Secreted proteins of human N/TERT keratinocytes expressing HPV8 E7 wild type or its L23A mutant

HPV8 is a cutaneous betapapillomavirus linked to non-melanoma skin cancer, and its E7 oncoprotein drives keratinocyte invasion when cells are grown on the matrix protein fibronectin. Telomerase-immortalized N/TERT keratinocytes were retrovirally transduced with an empty vector, wild-type HPV8 E7, or the invasion-deficient L23A E7 mutant. The transduced cells were selected as pooled stable populations and grown on fibronectin for 96 h. Their culture supernatants were then concentrated and their proteins profiled.

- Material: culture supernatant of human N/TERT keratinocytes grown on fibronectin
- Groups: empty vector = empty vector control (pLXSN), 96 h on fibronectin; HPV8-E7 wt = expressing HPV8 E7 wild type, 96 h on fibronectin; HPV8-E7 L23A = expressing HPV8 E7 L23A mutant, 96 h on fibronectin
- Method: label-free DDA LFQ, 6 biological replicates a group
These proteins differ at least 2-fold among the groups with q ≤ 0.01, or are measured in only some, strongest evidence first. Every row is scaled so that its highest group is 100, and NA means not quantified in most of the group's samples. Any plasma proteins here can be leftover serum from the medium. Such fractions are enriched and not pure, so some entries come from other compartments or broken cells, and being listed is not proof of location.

| gene | empty vector | HPV8-E7 wt | HPV8-E7 L23A |
| --- | --- | --- | --- |
| IGFBP2 | 37 | 100 | 5 |
| INHBA | 15 | 20 | 100 |
| ERVMER34-1 | 32 | 100 | 11 |
| SERPINB2 | 6 | NA | 100 |
| FBLN1 | 20 | 100 | 44 |
| APOE | 32 | 17 | 100 |
| CSF3 | 22 | 22 | 100 |
| MATN3 | 28 | 100 | 21 |
| DKK1 | 88 | 100 | 23 |
| PCSK9 | 57 | 100 | 30 |
| LGALS3BP | 83 | 27 | 100 |
| JAG1 | 32 | 31 | 100 |
| HTRA1 | 71 | 100 | 38 |
| CTSB | 38 | 44 | 100 |
| NRCAM | 55 | 27 | 100 |
| SIRPB1/SIRPA | 36 | 29 | 100 |
| HSPB1 | 100 | 49 | 34 |
| INA | 97 | 100 | 34 |
| FST | 35 | 36 | 100 |
| TNFRSF12A | 45 | 100 | 42 |
| CTSV | 89 | 100 | 29 |
| GAS6 | 84 | 100 | 41 |
| TIMP1 | 59 | 100 | 46 |
| FGFBP1 | 40 | 100 | 50 |
| EFNA1 | NA | 29 | 100 |
| SLPI | 47 | 100 | 38 |
| TNFRSF6B | 53 | 100 | 38 |
| EGFR | 41 | 42 | 100 |
| MSLN | 61 | 100 | 47 |
| VSTM2L | 89 | 100 | 40 |
| DDR1 | 37 | 43 | 100 |
| DAG1 | 57 | 100 | 47 |
| LAMA5 | 64 | 100 | 50 |
| PCBD1 | 100 | 27 | 52 |
| CCN2 | 100 | 64 | 48 |
| RNASET2 | 64 | 100 | 33 |
| DES | 100 | 66 | 35 |
| SRPX | 63 | 100 | 40 |
| GM2A | 43 | 58 | 100 |
| PROCR | 78 | 100 | 47 |
| FLRT2 | 48 | 67 | 100 |
| DSC3 | 63 | 100 | 48 |
| HARS1 | 100 | 49 | 65 |
| FSTL3 | 68 | 100 | 45 |
| VCAN | 47 | 100 | 58 |
| KRT17 | 100 | 48 | 100 |
| KRT6A | 74 | 46 | 100 |
| KRT14 | 100 | 50 | 97 |
| NPC2 | 100 | 51 | 40 |
| PSMB7 | 100 | 53 | 41 |
| S100A4 | 100 | 46 | 59 |
| B4GAT1 | 47 | 100 | 69 |
| GNG12 | NA | 41 | 100 |
| PAK2/PAK3 | 100 | 48 | 58 |
| GSTM1 | 100 | NA | 49 |
| B4GALT1 | NA | 44 | 100 |
| MGAT1 | 47 | 94 | 100 |
| TDRD15 | 48 | 100 | 48 |
| NTM | 50 | 47 | 100 |

Several secreted factors differ between the two E7 forms. Insulin-like growth factor-binding protein 2, the endogenous retroviral envelope protein HEMO, fibulin-1 and matrilin-3 are highest with wild-type E7. Inhibin beta A, plasminogen activator inhibitor 2, apolipoprotein E and G-CSF are highest with the L23A mutant. Conditioned medium also picks up intracellular proteins released from cells, such as HSPB1 and the proteasome subunit PSMB7, so not every row reflects active secretion.